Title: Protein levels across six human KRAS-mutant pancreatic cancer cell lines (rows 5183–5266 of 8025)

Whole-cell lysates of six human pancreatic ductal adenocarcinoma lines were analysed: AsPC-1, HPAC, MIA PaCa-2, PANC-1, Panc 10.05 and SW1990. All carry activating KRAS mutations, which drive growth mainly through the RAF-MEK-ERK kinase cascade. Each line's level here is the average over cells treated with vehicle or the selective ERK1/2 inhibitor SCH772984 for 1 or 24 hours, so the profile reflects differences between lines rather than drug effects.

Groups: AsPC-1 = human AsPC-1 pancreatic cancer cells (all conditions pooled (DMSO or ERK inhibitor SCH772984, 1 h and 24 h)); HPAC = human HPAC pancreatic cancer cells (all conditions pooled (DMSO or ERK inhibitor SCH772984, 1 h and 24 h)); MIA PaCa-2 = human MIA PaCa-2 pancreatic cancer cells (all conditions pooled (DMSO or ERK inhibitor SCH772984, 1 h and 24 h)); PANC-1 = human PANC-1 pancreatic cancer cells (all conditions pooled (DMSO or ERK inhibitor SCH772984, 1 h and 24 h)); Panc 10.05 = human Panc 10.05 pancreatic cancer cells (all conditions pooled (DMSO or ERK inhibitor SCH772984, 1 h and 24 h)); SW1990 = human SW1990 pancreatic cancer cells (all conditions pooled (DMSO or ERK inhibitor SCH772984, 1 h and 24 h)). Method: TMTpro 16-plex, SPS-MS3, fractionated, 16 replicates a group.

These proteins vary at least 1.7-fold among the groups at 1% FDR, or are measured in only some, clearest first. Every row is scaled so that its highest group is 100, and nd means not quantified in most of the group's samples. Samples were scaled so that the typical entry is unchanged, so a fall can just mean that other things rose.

Calponin-2 (CNN2): AsPC-1 = 77, HPAC = 84, MIA PaCa-2 = 39, PANC-1 = 25, Panc 10.05 = 100, SW1990 = 63; Choriogonadotropin subunit beta 3 (CGB3/CGB1/CGB7/…): AsPC-1 = nd, HPAC = 3, MIA PaCa-2 = nd, PANC-1 = nd, Panc 10.05 = nd, SW1990 = 100; Protein LTO1 homolog (LTO1): AsPC-1 = 100, HPAC = 89, MIA PaCa-2 = 32, PANC-1 = 25, Panc 10.05 = 36, SW1990 = 71; Ketohexokinase (KHK): AsPC-1 = 40, HPAC = 25, MIA PaCa-2 = nd, PANC-1 = nd, Panc 10.05 = 100, SW1990 = 85; Zinc finger protein 609 (ZNF609): AsPC-1 = 25, HPAC = 62, MIA PaCa-2 = 100, PANC-1 = 100, Panc 10.05 = 64, SW1990 = 30; Large ribosomal subunit protein bL20m (MRPL20): AsPC-1 = 44, HPAC = 80, MIA PaCa-2 = 44, PANC-1 = 44, Panc 10.05 = 100, SW1990 = 25; Vacuolar protein sorting-associated protein 52 homolog (VPS52): AsPC-1 = 100, HPAC = 61, MIA PaCa-2 = 25, PANC-1 = 68, Panc 10.05 = 28, SW1990 = 43; Protein unc-119 homolog A (UNC119): AsPC-1 = nd, HPAC = 25, MIA PaCa-2 = 100, PANC-1 = 89, Panc 10.05 = nd, SW1990 = 53; E3 ubiquitin-protein transferase MAEA (MAEA): AsPC-1 = 30, HPAC = 97, MIA PaCa-2 = 100, PANC-1 = 100, Panc 10.05 = 25, SW1990 = 92; Prefoldin subunit 4 (PFDN4): AsPC-1 = 55, HPAC = 32, MIA PaCa-2 = 25, PANC-1 = 56, Panc 10.05 = 42, SW1990 = 100; CAP-Gly domain-containing linker protein 1 (CLIP1): AsPC-1 = 57, HPAC = 25, MIA PaCa-2 = 59, PANC-1 = 100, Panc 10.05 = 82, SW1990 = 66; Cytochrome c oxidase copper chaperone (COX17): AsPC-1 = 100, HPAC = 55, MIA PaCa-2 = 19, PANC-1 = 97, Panc 10.05 = 48, SW1990 = 58; Large ribosomal subunit protein uL23m (MRPL23): AsPC-1 = 73, HPAC = 43, MIA PaCa-2 = 95, PANC-1 = 100, Panc 10.05 = 91, SW1990 = 24; Neutral amino acid transporter B(0) (SLC1A5): AsPC-1 = 27, HPAC = 100, MIA PaCa-2 = 30, PANC-1 = 25, Panc 10.05 = 39, SW1990 = 88; Ribosome production factor 2 homolog (RPF2): AsPC-1 = 27, HPAC = 25, MIA PaCa-2 = 63, PANC-1 = 100, Panc 10.05 = 51, SW1990 = 98; Plexin-B2 (PLXNB2): AsPC-1 = 82, HPAC = 82, MIA PaCa-2 = 28, PANC-1 = 25, Panc 10.05 = 63, SW1990 = 100; Sorting nexin-18 (SNX18): AsPC-1 = nd, HPAC = 65, MIA PaCa-2 = 100, PANC-1 = 25, Panc 10.05 = 53, SW1990 = 40; Small ribosomal subunit protein uS2 (RPSA/RPSA2): AsPC-1 = 45, HPAC = 36, MIA PaCa-2 = 25, PANC-1 = 34, Panc 10.05 = 49, SW1990 = 100; Leukocyte receptor cluster member 8 (LENG8): AsPC-1 = 25, HPAC = 25, MIA PaCa-2 = 33, PANC-1 = 33, Panc 10.05 = 39, SW1990 = 100; Glucosamine-6-phosphate deaminase 1 (GNPDA1): AsPC-1 = 36, HPAC = 50, MIA PaCa-2 = 57, PANC-1 = 40, Panc 10.05 = 100, SW1990 = 25; Citron Rho-interacting kinase (CIT): AsPC-1 = 49, HPAC = 25, MIA PaCa-2 = 77, PANC-1 = 63, Panc 10.05 = 100, SW1990 = 69; Structural maintenance of chromosomes protein 5 (SMC5): AsPC-1 = 25, HPAC = 35, MIA PaCa-2 = 38, PANC-1 = 29, Panc 10.05 = 100, SW1990 = 35; Autophagy-related protein 2 homolog B (ATG2B): AsPC-1 = 31, HPAC = 25, MIA PaCa-2 = 47, PANC-1 = nd, Panc 10.05 = 32, SW1990 = 100.
Phospholipid phosphatase 2 (PLPP2): AsPC-1 = 33, HPAC = 63, MIA PaCa-2 = 32, PANC-1 = 100, Panc 10.05 = 49, SW1990 = 25; Ubiquitin carboxyl-terminal hydrolase 34 (USP34): AsPC-1 = 25, HPAC = 37, MIA PaCa-2 = 70, PANC-1 = 32, Panc 10.05 = 40, SW1990 = 100; Ubiquitin carboxyl-terminal hydrolase isozyme L3 (UCHL3): AsPC-1 = 61, HPAC = 47, MIA PaCa-2 = 25, PANC-1 = 46, Panc 10.05 = 70, SW1990 = 100; Coiled-coil domain-containing protein 6 (CCDC6): AsPC-1 = 81, HPAC = 47, MIA PaCa-2 = 25, PANC-1 = 77, Panc 10.05 = 91, SW1990 = 100; Lysosome-associated membrane glycoprotein 2 (LAMP2): AsPC-1 = 89, HPAC = 100, MIA PaCa-2 = 55, PANC-1 = 80, Panc 10.05 = 44, SW1990 = 25; N-terminal Xaa-Pro-Lys N-methyltransferase 1 (NTMT1): AsPC-1 = 33, HPAC = 66, MIA PaCa-2 = 100, PANC-1 = 39, Panc 10.05 = 25, SW1990 = 47; Lysine--tRNA ligase (KARS1): AsPC-1 = 72, HPAC = 62, MIA PaCa-2 = 46, PANC-1 = 25, Panc 10.05 = 83, SW1990 = 100; Elongation factor Tu, mitochondrial (TUFM): AsPC-1 = 100, HPAC = 25, MIA PaCa-2 = 57, PANC-1 = 31, Panc 10.05 = 40, SW1990 = 28; Very-long-chain (3R)-3-hydroxyacyl-CoA dehydratase 1 (HACD1): AsPC-1 = nd, HPAC = nd, MIA PaCa-2 = 20, PANC-1 = nd, Panc 10.05 = nd, SW1990 = 100; Proteasome assembly chaperone 1 (PSMG1): AsPC-1 = 55, HPAC = 25, MIA PaCa-2 = 66, PANC-1 = 100, Panc 10.05 = 69, SW1990 = 52; Cyclin-dependent kinase 13 (CDK13): AsPC-1 = 62, HPAC = 25, MIA PaCa-2 = 57, PANC-1 = 94, Panc 10.05 = 100, SW1990 = 80; Tudor domain-containing protein 7 (TDRD7): AsPC-1 = 74, HPAC = 91, MIA PaCa-2 = 25, PANC-1 = 25, Panc 10.05 = 100, SW1990 = 34; Exosome complex component RRP46 (EXOSC5): AsPC-1 = 56, HPAC = 100, MIA PaCa-2 = 61, PANC-1 = 25, Panc 10.05 = 58, SW1990 = 73; Ras-related protein R-Ras2 (RRAS2): AsPC-1 = 63, HPAC = 25, MIA PaCa-2 = 83, PANC-1 = 100, Panc 10.05 = 57, SW1990 = 81; Transcription initiation factor TFIID subunit 6 (TAF6): AsPC-1 = 44, HPAC = 43, MIA PaCa-2 = 100, PANC-1 = 36, Panc 10.05 = 25, SW1990 = 51; RNA-binding protein with multiple splicing (RBPMS): AsPC-1 = 39, HPAC = 100, MIA PaCa-2 = nd, PANC-1 = nd, Panc 10.05 = nd, SW1990 = 16; Signal-transducing adaptor protein 2 (STAP2): AsPC-1 = 25, HPAC = 62, MIA PaCa-2 = nd, PANC-1 = nd, Panc 10.05 = 100, SW1990 = 50; BRISC and BRCA1-A complex member 2 (BABAM2): AsPC-1 = 100, HPAC = 65, MIA PaCa-2 = 96, PANC-1 = 30, Panc 10.05 = 29, SW1990 = 25; Occludin (OCLN): AsPC-1 = 46, HPAC = 61, MIA PaCa-2 = 31, PANC-1 = 100, Panc 10.05 = 99, SW1990 = 25; 28S rRNA (uridine-N(3))-methyltransferase (SPOUT1): AsPC-1 = 61, HPAC = 77, MIA PaCa-2 = 99, PANC-1 = 100, Panc 10.05 = 38, SW1990 = 25; Syntaxin-12 (STX12): AsPC-1 = 100, HPAC = 42, MIA PaCa-2 = 38, PANC-1 = 54, Panc 10.05 = 25, SW1990 = 41; Sideroflexin-4 (SFXN4): AsPC-1 = 40, HPAC = 70, MIA PaCa-2 = 69, PANC-1 = 100, Panc 10.05 = 60, SW1990 = 25; ADP-ribosylation factor-like protein 6-interacting protein 4 (ARL6IP4): AsPC-1 = 25, HPAC = 68, MIA PaCa-2 = 68, PANC-1 = 36, Panc 10.05 = 33, SW1990 = 100.
Phosphatidylinositol-3,5-bisphosphate 3-phosphatase MTMR2 (MTMR2): AsPC-1 = 31, HPAC = 100, MIA PaCa-2 = 25, PANC-1 = 44, Panc 10.05 = 59, SW1990 = 54; Proteasome assembly chaperone 2 (PSMG2): AsPC-1 = 58, HPAC = 25, MIA PaCa-2 = 32, PANC-1 = 100, Panc 10.05 = 37, SW1990 = 96; Histone acetyltransferase KAT7 (KAT7): AsPC-1 = 34, HPAC = 70, MIA PaCa-2 = 90, PANC-1 = 25, Panc 10.05 = 100, SW1990 = 47; Sterol carrier protein 2 (SCP2): AsPC-1 = 45, HPAC = 100, MIA PaCa-2 = 25, PANC-1 = 42, Panc 10.05 = 73, SW1990 = 36; NADH dehydrogenase [ubiquinone] 1 alpha subcomplex assembly factor 2 (NDUFAF2): AsPC-1 = 66, HPAC = 71, MIA PaCa-2 = 72, PANC-1 = 25, Panc 10.05 = 100, SW1990 = 42; Geranylgeranyl pyrophosphate synthase (GGPS1): AsPC-1 = 34, HPAC = 40, MIA PaCa-2 = 25, PANC-1 = 100, Panc 10.05 = 29, SW1990 = 51; snRNA-activating protein complex subunit 1 (SNAPC1): AsPC-1 = 100, HPAC = nd, MIA PaCa-2 = nd, PANC-1 = nd, Panc 10.05 = nd, SW1990 = 12; Lamin-B2 (LMNB2): AsPC-1 = 100, HPAC = 43, MIA PaCa-2 = 44, PANC-1 = 25, Panc 10.05 = 55, SW1990 = 67; Small ribosomal subunit protein mS39 (PTCD3): AsPC-1 = 73, HPAC = 29, MIA PaCa-2 = 68, PANC-1 = 36, Panc 10.05 = 25, SW1990 = 100; Lys-63-specific deubiquitinase BRCC36 (BRCC3): AsPC-1 = 100, HPAC = 55, MIA PaCa-2 = 42, PANC-1 = 39, Panc 10.05 = 25, SW1990 = 32; MICOS complex subunit MIC19 (CHCHD3): AsPC-1 = 100, HPAC = 27, MIA PaCa-2 = 43, PANC-1 = 26, Panc 10.05 = 41, SW1990 = 25; RNA-binding protein 24 (RBM24/RBM38): AsPC-1 = 25, HPAC = nd, MIA PaCa-2 = nd, PANC-1 = 100, Panc 10.05 = nd, SW1990 = 80; Heat shock 70 kDa protein 1B (HSPA1B/HSPA1A): AsPC-1 = 27, HPAC = 35, MIA PaCa-2 = 25, PANC-1 = 32, Panc 10.05 = 62, SW1990 = 100; E3 ubiquitin-protein ligase MARCHF7 (MARCHF7): AsPC-1 = nd, HPAC = nd, MIA PaCa-2 = 100, PANC-1 = nd, Panc 10.05 = 25, SW1990 = 47; Kinetochore protein Nuf2 (NUF2): AsPC-1 = 25, HPAC = 100, MIA PaCa-2 = 44, PANC-1 = 30, Panc 10.05 = 57, SW1990 = 30; Serine/threonine-protein kinase TBK1 (TBK1): AsPC-1 = 100, HPAC = 33, MIA PaCa-2 = 51, PANC-1 = 64, Panc 10.05 = 71, SW1990 = 25; Protein MMS22-like (MMS22L): AsPC-1 = 100, HPAC = 33, MIA PaCa-2 = 65, PANC-1 = 25, Panc 10.05 = 88, SW1990 = 40; SR-related and CTD-associated factor 4 (SCAF4): AsPC-1 = 56, HPAC = 59, MIA PaCa-2 = 100, PANC-1 = 89, Panc 10.05 = 25, SW1990 = 98; Microfibrillar-associated protein 1 (MFAP1): AsPC-1 = 50, HPAC = 100, MIA PaCa-2 = 32, PANC-1 = 69, Panc 10.05 = 25, SW1990 = 72; Pleckstrin homology-like domain family A member 3 (PHLDA3): AsPC-1 = nd, HPAC = 100, MIA PaCa-2 = nd, PANC-1 = nd, Panc 10.05 = nd, SW1990 = 15; Pentraxin-related protein PTX3 (PTX3): AsPC-1 = nd, HPAC = nd, MIA PaCa-2 = 18, PANC-1 = nd, Panc 10.05 = nd, SW1990 = 100; SUN domain-containing protein 1 (SUN1): AsPC-1 = 63, HPAC = 53, MIA PaCa-2 = 25, PANC-1 = 100, Panc 10.05 = 49, SW1990 = 54; Farnesyl pyrophosphate synthase (FDPS): AsPC-1 = 37, HPAC = 100, MIA PaCa-2 = 53, PANC-1 = 25, Panc 10.05 = 92, SW1990 = 37.
Cystine/glutamate transporter (SLC7A11): AsPC-1 = 17, HPAC = 100, MIA PaCa-2 = nd, PANC-1 = nd, Panc 10.05 = nd, SW1990 = 8; 5'-nucleotidase (NT5E): AsPC-1 = 100, HPAC = 25, MIA PaCa-2 = 52, PANC-1 = 45, Panc 10.05 = 100, SW1990 = 89; WASH complex subunit 2A (WASHC2A): AsPC-1 = 100, HPAC = 25, MIA PaCa-2 = 44, PANC-1 = 79, Panc 10.05 = 31, SW1990 = 69; NADH-ubiquinone oxidoreductase chain 5 (MT-ND5): AsPC-1 = 38, HPAC = 77, MIA PaCa-2 = 75, PANC-1 = 100, Panc 10.05 = 25, SW1990 = 66; Kinesin-like protein KIF3B (KIF3B): AsPC-1 = 37, HPAC = 31, MIA PaCa-2 = 37, PANC-1 = 64, Panc 10.05 = 25, SW1990 = 100; FAD-linked sulfhydryl oxidase ALR (GFER): AsPC-1 = 100, HPAC = 53, MIA PaCa-2 = 45, PANC-1 = 100, Panc 10.05 = 25, SW1990 = 29; Zinc finger protein 148 (ZNF148): AsPC-1 = 25, HPAC = 79, MIA PaCa-2 = 64, PANC-1 = 68, Panc 10.05 = 100, SW1990 = 33; Upstream stimulatory factor 1 (USF1): AsPC-1 = 34, HPAC = 52, MIA PaCa-2 = 25, PANC-1 = 33, Panc 10.05 = 47, SW1990 = 100; Origin recognition complex subunit 5 (ORC5): AsPC-1 = 66, HPAC = 74, MIA PaCa-2 = 100, PANC-1 = 72, Panc 10.05 = 51, SW1990 = 25; Upstream stimulatory factor 2 (USF2): AsPC-1 = 34, HPAC = 100, MIA PaCa-2 = 25, PANC-1 = 41, Panc 10.05 = 60, SW1990 = 81; Lipase member H (LIPH): AsPC-1 = 54, HPAC = 100, MIA PaCa-2 = nd, PANC-1 = nd, Panc 10.05 = 25, SW1990 = nd; Alpha-tubulin N-acetyltransferase 1 (ATAT1): AsPC-1 = nd, HPAC = nd, MIA PaCa-2 = nd, PANC-1 = 23, Panc 10.05 = 55, SW1990 = 100; GDP-Man:Man(3)GlcNAc(2)-PP-Dol alpha-1,2-mannosyltransferase (ALG11): AsPC-1 = nd, HPAC = 60, MIA PaCa-2 = 96, PANC-1 = 25, Panc 10.05 = 27, SW1990 = 100; Actin-related protein 2/3 complex subunit 1A (ARPC1A): AsPC-1 = 27, HPAC = 100, MIA PaCa-2 = 39, PANC-1 = 47, Panc 10.05 = 37, SW1990 = 25; Elongation factor-like GTPase 1 (EFL1): AsPC-1 = 100, HPAC = 26, MIA PaCa-2 = 38, PANC-1 = 57, Panc 10.05 = 88, SW1990 = 25.